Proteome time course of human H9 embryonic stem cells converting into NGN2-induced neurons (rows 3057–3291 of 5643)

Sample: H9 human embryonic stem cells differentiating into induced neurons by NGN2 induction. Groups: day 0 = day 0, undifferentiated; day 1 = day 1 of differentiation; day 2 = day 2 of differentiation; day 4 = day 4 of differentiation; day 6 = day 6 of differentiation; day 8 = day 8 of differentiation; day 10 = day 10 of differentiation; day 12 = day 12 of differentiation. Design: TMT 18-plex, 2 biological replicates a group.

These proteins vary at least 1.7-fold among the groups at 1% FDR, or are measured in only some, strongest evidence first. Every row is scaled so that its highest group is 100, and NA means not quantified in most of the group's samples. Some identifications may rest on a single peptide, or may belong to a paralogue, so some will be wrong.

Gene,Accession,Protein,day 0,day 1,day 2,day 4,day 6,day 8,day 10,day 12
FMNL3,Q8IVF7,Formin-like protein 3,69,51,77,100,95,60,47,36
RHOBTB3,O94955,Rho-related BTB domain-containing protein 3,33,46,67,62,75,98,100,92
LGALS3,P17931,Galectin-3,95,100,74,57,44,38,39,36
ECI1,P42126,"Enoyl-CoA delta isomerase 1, mitochondrial",39,41,50,68,87,99,100,94
VPS11,Q9H270,Vacuolar protein sorting-associated protein 11 homolog,45,44,57,76,77,91,97,100
PTPN21,Q16825,Tyrosine-protein phosphatase non-receptor type 21,50,44,54,64,75,88,97,100
TMEM200A,Q86VY9,Transmembrane protein 200A,36,97,55,33,60,44,75,100
PNPO,Q9NVS9,Pyridoxine-5'-phosphate oxidase,28,67,59,71,73,31,25,100
OXSR1,O95747,Serine/threonine-protein kinase OSR1,44,49,65,73,79,96,100,94
SACS,Q9NZJ4,Sacsin,54,43,46,45,53,55,75,100
SH3BP5L,Q7L8J4,SH3 domain-binding protein 5-like,47,46,43,57,69,80,99,100
MRFAP1,Q9Y605,MORF4 family-associated protein 1,63,100,65,46,44,45,41,40
PPM1E,Q8WY54,Protein phosphatase 1E,47,37,35,42,52,93,100,100
DTX2,Q86UW9,Probable E3 ubiquitin-protein ligase DTX2,100,46,42,41,33,60,57,53
VPS50,Q96JG6,Syndetin,45,44,49,72,79,83,77,100
PHETA1,Q8N4B1,Sesquipedalian-1,38,36,41,54,68,76,82,100
PSMD9,O00233,26S proteasome non-ATPase regulatory subunit 9,35,54,67,85,89,100,92,94
NACA,E9PAV3,"Nascent polypeptide-associated complex subunit alpha, muscle-specific form",100,81,66,56,53,43,48,46
PHAF1,Q9BSU1,Phagosome assembly factor 1,40,53,65,90,100,94,75,100
BRMS1L,Q5PSV4,Breast cancer metastasis-suppressor 1-like protein,44,50,58,89,98,92,93,100
SLC25A12,O75746,"Electrogenic aspartate/glutamate antiporter SLC25A12, mitochondrial",48,45,49,60,76,81,97,100
ZNF273,Q14593,Zinc finger protein 273,99,100,58,51,51,46,45,48
ANKRD26,Q9UPS8,Ankyrin repeat domain-containing protein 26,89,86,100,84,71,39,41,47
LRR1,Q96L50,Leucine-rich repeat protein 1,93,100,67,52,57,38,42,42
NPTXR,O95502,Neuronal pentraxin receptor,49,45,100,39,65,74,68,61
BTN2A1,Q7KYR7,Butyrophilin subfamily 2 member A1,38,64,77,59,72,91,100,97
NKTR,P30414,NK-tumor recognition protein,43,83,74,92,100,31,24,96
PSME3,P61289,Proteasome activator complex subunit 3,100,76,62,55,50,43,48,46
PIN1,Q13526,Peptidyl-prolyl cis-trans isomerase NIMA-interacting 1,44,42,60,68,81,97,98,100
ZNF598,Q86UK7,E3 ubiquitin-protein ligase ZNF598,100,91,97,68,59,47,45,51
TMEM65,Q6PI78,Transmembrane protein 65,31,43,59,64,70,83,100,86
RPL4,P36578,Large ribosomal subunit protein uL4,100,91,73,59,54,50,47,44
LDAF1,Q96B96,Lipid droplet assembly factor 1,64,40,35,38,52,82,100,58
ACADSB,P45954,"Short/branched chain specific acyl-CoA dehydrogenase, mitochondrial",42,49,64,82,81,94,100,81
ETHE1,O95571,"Persulfide dioxygenase ETHE1, mitochondrial",44,45,48,78,86,100,99,91
SLC25A11,Q02978,Mitochondrial 2-oxoglutarate/malate carrier protein,45,46,59,72,83,89,100,100
DYNC1LI2,O43237,Cytoplasmic dynein 1 light intermediate chain 2,42,39,38,44,55,71,87,100
GUSB,P08236,Beta-glucuronidase,42,44,73,99,99,99,100,86
TWF1,Q12792,Twinfilin-1,42,50,56,74,81,79,81,100
CCNDBP1,O95273,Cyclin-D1-binding protein 1,40,92,100,49,64,89,80,70
GNG7,O60262,Guanine nucleotide-binding protein G(I)/G(S)/G(O) subunit gamma-7,33,40,66,76,100,34,37,54
PLCB2,Q00722,"1-phosphatidylinositol 4,5-bisphosphate phosphodiesterase beta-2",100,85,77,81,47,42,36,35
STK25,O00506,Serine/threonine-protein kinase 25,100,68,63,48,46,47,45,44
JUND,P17535,Transcription factor JunD,43,38,45,47,57,87,100,80
MCM3AP,O60318,Germinal-center associated nuclear protein,100,54,54,49,51,37,34,41
PCDHB2,Q9Y5E7,Protocadherin beta-2,44,60,33,54,61,73,85,100
SLC25A13,Q9UJS0,"Electrogenic aspartate/glutamate antiporter SLC25A13, mitochondrial",45,46,53,65,83,84,96,100
NAGA,P17050,Alpha-N-acetylgalactosaminidase,45,44,49,68,81,82,94,100
SBF2,Q86WG5,Myotubularin-related protein 13,56,46,41,66,79,70,84,100
NCOA6,Q14686,Nuclear receptor coactivator 6,42,68,90,96,100,86,89,89
PPT2,Q9UMR5,Lysosomal thioesterase PPT2,40,39,48,65,62,84,100,84
RPS5,P46782,Small ribosomal subunit protein uS7,100,79,62,51,49,51,48,42
NFKBIE,O00221,NF-kappa-B inhibitor epsilon,40,36,37,43,54,92,100,73
EURL,Q9NYK6,Protein EURL homolog,100,77,56,68,57,45,38,41
STARD10,Q9Y365,START domain-containing protein 10,34,76,82,63,51,58,68,100
C2CD4C,Q8TF44,C2 calcium-dependent domain-containing protein 4C,100,85,87,48,60,42,47,56
STK3,Q13188,Serine/threonine-protein kinase 3,48,91,100,84,69,55,51,45
TP53I13,Q8NBR0,Tumor protein p53-inducible protein 13,30,78,100,79,68,64,50,39
SMPD4,Q9NXE4,Sphingomyelin phosphodiesterase 4,100,59,51,41,42,50,46,41
SEMA4D,Q92854,Semaphorin-4D,100,49,49,39,45,38,53,57
WDR54,Q9H977,WD repeat-containing protein 54,54,44,56,73,92,100,98,92
SELENOO,Q9BVL4,"Protein adenylyltransferase SelO, mitochondrial",58,65,100,69,54,50,48,43
FLYWCH1,Q4VC44,FLYWCH-type zinc finger-containing protein 1,36,39,39,50,51,88,94,100
GPX8,Q8TED1,Probable glutathione peroxidase 8,100,73,56,44,49,45,52,50
UBE2G1,P62253,Ubiquitin-conjugating enzyme E2 G1,100,60,44,45,39,47,45,41
ANP32B,Q92688,Acidic leucine-rich nuclear phosphoprotein 32 family member B,36,51,59,73,71,100,98,92
ATP6V0D1,P61421,V-type proton ATPase subunit d 1,44,53,54,61,67,80,97,100
VPS13C,Q709C8,Intermembrane lipid transfer protein VPS13C,44,55,72,100,90,88,92,87
MRPS9,P82933,Small ribosomal subunit protein uS9m,100,76,64,62,55,50,49,43
TGFB3,P10600,Transforming growth factor beta-3 proprotein,30,37,39,46,45,61,81,100
TOMM34,Q15785,Mitochondrial import receptor subunit TOM34,100,77,75,75,60,52,48,42
KLF12,Q9Y4X4,Krueppel-like factor 12,44,27,34,52,53,71,91,100
ACLY,P53396,ATP-citrate synthase,74,90,100,42,43,77,70,66
POM121C,A8CG34,Nuclear envelope pore membrane protein POM 121C,100,70,67,52,50,39,35,39
RPL7L1,Q6DKI1,Ribosomal protein uL30-like,100,74,54,51,48,46,40,44
DPH2,Q9BQC3,2-(3-amino-3-carboxypropyl)histidine synthase subunit 2,100,90,64,69,54,54,47,43
PEBP1,P30086,Phosphatidylethanolamine-binding protein 1,61,47,45,51,57,78,97,100
NDUFS2,O75306,"NADH dehydrogenase [ubiquinone] iron-sulfur protein 2, mitochondrial",45,50,50,64,69,84,100,98
TMEM161A,Q9NX61,Transmembrane protein 161A,100,93,95,68,53,50,43,41
FUT11,Q495W5,GDP-fucose protein O-fucosyltransferase 4,31,43,73,76,88,83,70,100
LIPE,Q05469,Hormone-sensitive lipase,47,50,56,42,62,79,89,100
ELAC1,Q9H777,Zinc phosphodiesterase ELAC protein 1,37,58,79,91,92,96,95,100
HDAC8,Q9BY41,Histone deacetylase 8,34,38,48,56,75,77,96,100
CDK7,P50613,Cyclin-dependent kinase 7,100,62,47,58,53,44,45,44
SARS1,P49591,"Serine--tRNA ligase, cytoplasmic",41,50,47,56,55,89,100,92
CCNF,P41002,Cyclin-F,65,100,79,35,37,35,33,36
NFYC,Q13952,Nuclear transcription factor Y subunit gamma,43,67,48,47,47,100,92,76
MCM5,P33992,DNA replication licensing factor MCM5,100,89,76,61,56,50,49,45
FIGNL1,Q6PIW4,Fidgetin-like protein 1,99,100,94,81,85,57,50,46
UBXN11,Q5T124,UBX domain-containing protein 11,50,34,37,100,83,75,76,59
RPTOR,Q8N122,Regulatory-associated protein of mTOR,42,47,50,64,70,100,98,99
EIF3E,P60228,Eukaryotic translation initiation factor 3 subunit E,100,88,79,71,63,39,46,57
MSMO1,Q15800,Methylsterol monooxygenase 1,78,100,96,37,39,44,37,41
SLC45A4,Q5BKX6,Solute carrier family 45 member 4,92,88,100,57,63,44,40,57
GANC,Q8TET4,Neutral alpha-glucosidase C,44,45,55,80,82,91,94,100
CTU2,Q2VPK5,Cytoplasmic tRNA 2-thiolation protein 2,100,99,78,59,43,47,37,36
ENY2,Q9NPA8,Transcription and mRNA export factor ENY2,100,46,40,32,33,37,38,32
TRIM24,O15164,Transcription intermediary factor 1-alpha,100,52,40,40,40,46,45,41
PI4KA,P42356,Phosphatidylinositol 4-kinase alpha,44,63,100,98,89,83,82,89
TRIM56,Q9BRZ2,E3 ubiquitin-protein ligase TRIM56,100,62,48,44,44,49,43,42
ADA,P00813,Adenosine deaminase,73,100,93,92,88,48,37,51
MAN2A2,P49641,Alpha-mannosidase 2x,29,68,93,96,90,100,94,45
EEF2,P13639,Elongation factor 2,100,87,67,50,49,51,50,45
IRAG1,Q9Y6F6,"Inositol 1,4,5-triphosphate receptor associated 1",33,52,79,71,79,100,98,92
PTDSS1,P48651,Phosphatidylserine synthase 1,71,100,87,67,62,40,39,42
IRAK1,P51617,Interleukin-1 receptor-associated kinase 1,35,37,36,40,49,100,57,60
SEMA4G,Q9NTN9,Semaphorin-4G,32,34,47,40,47,83,96,100
GALK1,P51570,Galactokinase,35,48,90,100,74,69,60,49
FMR1,Q06787,Fragile X messenger ribonucleoprotein 1,35,48,67,100,94,98,92,100
RPS13,P62277,Small ribosomal subunit protein uS15,100,88,71,56,52,52,49,45
RNPEP,Q9H4A4,Aminopeptidase B,43,49,73,100,85,79,75,66
CALM3,P0DP25,Calmodulin-3,14,24,21,23,18,93,100,82
ARMC9,Q7Z3E5,LisH domain-containing protein ARMC9,100,56,40,52,60,62,55,58
CEP192,Q8TEP8,Centrosomal protein of 192 kDa,100,86,66,55,61,48,51,44
PGBD2,Q6P3X8,PiggyBac transposable element-derived protein 2,51,41,43,64,81,100,96,86
NDUFS8,O00217,"NADH dehydrogenase [ubiquinone] iron-sulfur protein 8, mitochondrial",46,46,50,67,76,90,99,100
DLGAP3,O95886,Disks large-associated protein 3,41,25,52,43,86,86,96,100
SLC38A10,Q9HBR0,Solute carrier family 38 member 10,45,54,73,94,93,93,100,98
SNX5,Q9Y5X3,Sorting nexin-5,84,93,100,89,69,52,45,45
NOP14,P78316,Nucleolar protein 14,100,74,57,57,50,36,34,38
TRIM11,Q96F44,E3 ubiquitin-protein ligase TRIM11,100,92,58,38,35,35,32,34
FSAF1,Q8NDD1,40S small subunit processome assembly factor 1,100,76,54,42,46,39,38,41
KBTBD2,Q8IY47,Kelch repeat and BTB domain-containing protein 2,44,56,65,72,81,89,100,96
LRIF1,Q5T3J3,Ligand-dependent nuclear receptor-interacting factor 1,81,100,49,55,46,48,45,45
KCNT1,Q5JUK3,Potassium channel subfamily T member 1,46,44,36,45,46,76,100,97
UST,Q9Y2C2,Uronyl 2-sulfotransferase,100,87,94,84,70,61,56,43
CUTC,Q9NTM9,Copper homeostasis protein cutC homolog,100,74,53,47,39,47,63,64
FBXO30,Q8TB52,F-box only protein 30,100,83,58,48,46,50,49,45
LGALSL,Q3ZCW2,Galectin-related protein,86,100,95,72,66,56,50,43
RPL22,P35268,Large ribosomal subunit protein eL22,100,63,53,42,49,35,41,47
CASP3,P42574,Caspase-3,100,67,59,46,40,49,61,65
LIMK1,P53667,LIM domain kinase 1,76,51,42,51,64,97,99,100
PIMREG,Q9BSJ6,Protein PIMREG,45,100,81,37,53,46,30,38
PFN1,P07737,Profilin-1,100,85,74,62,50,49,44,42
MEAK7,Q6P9B6,MTOR-associated protein MEAK7,46,44,58,67,72,91,96,100
EIF3H,O15372,Eukaryotic translation initiation factor 3 subunit H,100,89,81,74,68,42,55,61
NOP58,Q9Y2X3,Nucleolar protein 58,100,56,43,46,47,35,39,48
KCTD17,Q8N5Z5,BTB/POZ domain-containing protein KCTD17,46,42,61,38,60,84,100,91
LRFN3,Q9BTN0,Leucine-rich repeat and fibronectin type-III domain-containing protein 3,31,88,100,63,67,69,86,90
TMEM63C,Q9P1W3,Osmosensitive cation channel TMEM63C,30,80,77,39,50,67,86,100
WIPF1,O43516,WAS/WASL-interacting protein family member 1,29,34,56,70,70,100,98,92
HNRNPUL2,Q1KMD3,Heterogeneous nuclear ribonucleoprotein U-like protein 2,45,43,51,65,76,89,99,100
SNAPIN,O95295,SNARE-associated protein Snapin,38,46,61,78,82,92,97,100
GNAQ,P50148,Guanine nucleotide-binding protein G(q) subunit alpha,50,49,45,52,57,71,83,100
BCL2L12,Q9HB09,Bcl-2-like protein 12,61,92,88,100,87,58,52,38
SESN2,P58004,Sestrin-2,40,39,45,70,76,99,100,99
DAP,P51397,Death-associated protein 1,39,61,92,82,91,100,94,99
FAM177A1,Q8N128,Protein FAM177A1,42,50,46,58,73,87,96,100
SLC25A35,Q3KQZ1,Solute carrier family 25 member 35,40,66,84,100,92,69,70,68
MTG1,Q9BT17,Mitochondrial ribosome-associated GTPase 1,70,77,90,100,85,48,39,38
CAAP1,Q9H8G2,Caspase activity and apoptosis inhibitor 1,100,63,62,67,62,43,45,55
ICA1,Q05084,Islet cell autoantigen 1,100,93,59,49,42,48,49,48
DEGS1,O15121,Sphingolipid delta(4)-desaturase DES1,100,65,51,33,34,39,47,43
INTU,Q9ULD6,Protein inturned,100,61,52,74,52,44,44,41
GMPR2,Q9P2T1,GMP reductase 2,100,75,70,59,50,54,53,43
SMYD3,Q9H7B4,Histone-lysine N-methyltransferase SMYD3,52,45,66,65,81,89,100,92
RHOT1,Q8IXI2,Mitochondrial Rho GTPase 1,52,45,55,76,81,92,100,93
PBX2,P40425,Pre-B-cell leukemia transcription factor 2,45,57,66,80,85,91,100,96
WDR53,Q7Z5U6,WD repeat-containing protein 53,100,92,75,56,50,38,45,46
TOMM5,Q8N4H5,Mitochondrial import receptor subunit TOM5 homolog,100,81,76,81,82,37,47,53
GTPBP10,A4D1E9,GTP-binding protein 10,100,87,86,88,71,56,51,45
EFEMP1,Q12805,EGF-containing fibulin-like extracellular matrix protein 1,78,100,61,69,45,41,33,28
NECAP1,Q8NC96,Adaptin ear-binding coat-associated protein 1,37,52,62,68,62,79,99,100
SSH2,Q76I76,Protein phosphatase Slingshot homolog 2,43,59,71,65,68,76,91,100
ENO1,P06733,Alpha-enolase,100,86,84,64,52,51,49,42
RUNDC1,Q96C34,RUN domain-containing protein 1,85,51,43,51,60,74,75,100
PEX5,P50542,Peroxisomal targeting signal 1 receptor,42,95,67,64,69,88,100,100
DDX5,P17844,Probable ATP-dependent RNA helicase DDX5,100,72,59,48,50,44,49,50
RPS11,P62280,Small ribosomal subunit protein uS17,100,84,67,54,50,50,45,42
PRIM1,P49642,DNA primase small subunit,100,82,83,67,70,54,53,43
CENPV,Q7Z7K6,Centromere protein V,94,68,53,43,45,94,100,89
WWP2,O00308,NEDD4-like E3 ubiquitin-protein ligase WWP2,100,66,54,43,46,45,43,44
MIDEAS,Q6PJG2,Mitotic deacetylase-associated SANT domain protein,69,35,34,30,22,100,89,35
TYK2,P29597,Non-receptor tyrosine-protein kinase TYK2,38,59,100,95,77,62,51,53
HTRA1,Q92743,Serine protease HTRA1,100,72,64,69,90,47,43,41
RPS4X,P62701,"Small ribosomal subunit protein eS4, X isoform",100,85,67,55,51,49,47,44
ST8SIA5,O15466,"Alpha-2,8-sialyltransferase 8E",36,68,100,61,68,58,53,38
GEMIN5,Q8TEQ6,Gem-associated protein 5,100,78,67,64,55,46,45,49
NDUFA2,O43678,NADH dehydrogenase [ubiquinone] 1 alpha subcomplex subunit 2,55,42,43,45,50,78,100,68
ZMIZ1,Q9ULJ6,Zinc finger MIZ domain-containing protein 1,42,53,60,69,76,100,97,94
GPALPP1,Q8IXQ4,GPALPP motifs-containing protein 1,45,49,66,100,99,96,94,91
RNASEL,Q05823,2-5A-dependent ribonuclease,35,54,72,74,69,82,89,100
TTC39B,Q5VTQ0,Tetratricopeptide repeat protein 39B,100,90,65,48,43,46,46,39
RPS7,P62081,Small ribosomal subunit protein eS7,100,82,71,59,56,42,40,43
RPL17,P18621,Large ribosomal subunit protein uL22,100,82,67,55,50,47,44,41
SLC41A3,Q96GZ6,Solute carrier family 41 member 3,41,37,54,60,72,100,99,92
NDUFS3,O75489,"NADH dehydrogenase [ubiquinone] iron-sulfur protein 3, mitochondrial",51,36,38,44,45,76,100,68
DGKA,P23743,Diacylglycerol kinase alpha,45,62,99,100,94,97,87,90
RNF10,Q8N5U6,E3 ubiquitin-protein ligase RNF10,100,75,64,49,43,48,45,45
RPF1,Q9H9Y2,Ribosome production factor 1,100,87,68,57,53,49,41,46
LDHA,P00338,L-lactate dehydrogenase A chain,100,70,66,58,52,44,42,38
RAB39B,Q96DA2,Ras-related protein Rab-39B,52,63,52,39,48,60,76,100
SERBP1,Q8NC51,SERPINE1 mRNA-binding protein 1,100,68,56,47,42,43,64,35
PSMF1,Q92530,Proteasome inhibitor PI31 subunit,52,47,49,63,75,88,98,100
NEMF,O60524,Ribosome quality control complex subunit NEMF,89,66,64,88,100,40,42,62
RBM27,Q9P2N5,RNA-binding protein 27,100,93,76,72,64,52,45,54
A0A6Q8PHG4,A0A6Q8PHG4,Tripartite motif-containing protein 2,72,46,47,48,56,67,85,100
VPS8,Q8N3P4,Vacuolar protein sorting-associated protein 8 homolog,46,48,49,67,74,100,100,98
FAM114A2,Q9NRY5,Protein FAM114A2,44,66,89,91,92,100,94,88
GLUD1,P00367,"Glutamate dehydrogenase 1, mitochondrial",45,52,53,57,69,97,100,84
SH3BGRL2,Q9UJC5,SH3 domain-binding glutamic acid-rich-like protein 2,39,67,62,60,67,42,36,100
POLA1,P09884,DNA polymerase alpha catalytic subunit,79,87,100,81,76,47,42,45
TWNK,Q96RR1,Twinkle mtDNA helicase,100,74,48,50,49,49,43,42
DENND5A,Q6IQ26,DENN domain-containing protein 5A,45,56,68,82,98,95,100,97
ANKZF1,Q9H8Y5,tRNA endonuclease ANKZF1,100,63,49,41,42,43,44,45
SPICE1,Q8N0Z3,Spindle and centriole-associated protein 1,100,74,66,64,68,58,47,44
RPL13,P26373,Large ribosomal subunit protein eL13,100,90,70,58,52,55,49,46
NUP188,Q5SRE5,Nucleoporin NUP188,100,68,64,43,48,44,40,42
IDH1,O75874,Isocitrate dehydrogenase [NADP] cytoplasmic,100,70,58,44,44,59,61,56
CHST14,Q8NCH0,Carbohydrate sulfotransferase 14,66,74,100,76,64,50,45,40
STYX,Q8WUJ0,Serine/threonine/tyrosine-interacting protein,100,79,66,59,52,49,43,41
DNAJC25,Q9H1X3,DnaJ homolog subfamily C member 25,81,100,87,88,89,49,36,71
ZNF620,Q6ZNG0,Zinc finger protein 620,99,100,73,55,58,44,43,46
RPUSD2,Q8IZ73,Pseudouridylate synthase RPUSD2,100,56,44,40,39,51,61,36
HS6ST1,O60243,Heparan-sulfate 6-O-sulfotransferase 1,62,57,49,39,50,62,72,100
CCNG1,P51959,Cyclin-G1,54,100,86,65,63,56,49,44
GPATCH11,Q8N954,G patch domain-containing protein 11,41,65,87,100,93,87,89,100
CEMIP2,Q9UHN6,Cell surface hyaluronidase CEMIP2,78,88,100,67,70,39,48,58
ECD,O95905,Protein ecdysoneless homolog,100,87,64,50,42,52,51,45
RPL31,P62899,Large ribosomal subunit protein eL31,100,90,69,60,57,49,45,48
BIRC6,Q9NR09,Dual E2 ubiquitin-conjugating enzyme/E3 ubiquitin-protein ligase BIRC6,100,76,62,53,48,49,45,46
KAT14,Q9H8E8,Cysteine-rich protein 2-binding protein,44,82,78,81,100,41,32,63
PEX6,Q13608,Peroxisomal ATPase PEX6,100,84,75,53,43,44,41,33
MEST,Q5EB52,Mesoderm-specific transcript homolog protein,48,46,44,48,64,76,94,100
RPS6,P62753,Small ribosomal subunit protein eS6,80,100,79,66,64,46,39,53
P2RX4,Q99571,P2X purinoceptor 4,29,55,74,100,95,67,55,45
NDUFAF2,Q8N183,NADH dehydrogenase [ubiquinone] 1 alpha subcomplex assembly factor 2,100,68,70,63,57,44,40,44
LTA4H,P09960,Leukotriene A-4 hydrolase,59,80,100,93,73,61,50,45
FOXP1,Q9H334,Forkhead box protein P1,100,77,60,58,52,56,48,38
CST3,P01034,Cystatin-C,26,41,92,80,86,99,100,80
KTN1,Q86UP2,Kinectin,91,53,61,83,100,37,42,59
KIAA1671,Q9BY89,Uncharacterized protein KIAA1671,51,46,51,73,100,90,80,72
RTL8A,Q9BWD3,Retrotransposon Gag-like protein 8A,45,34,48,59,78,100,97,98
RXRG,P48443,Retinoic acid receptor RXR-gamma,66,55,61,43,51,73,100,100
TRO,Q12816,Trophinin,73,54,43,54,57,93,100,81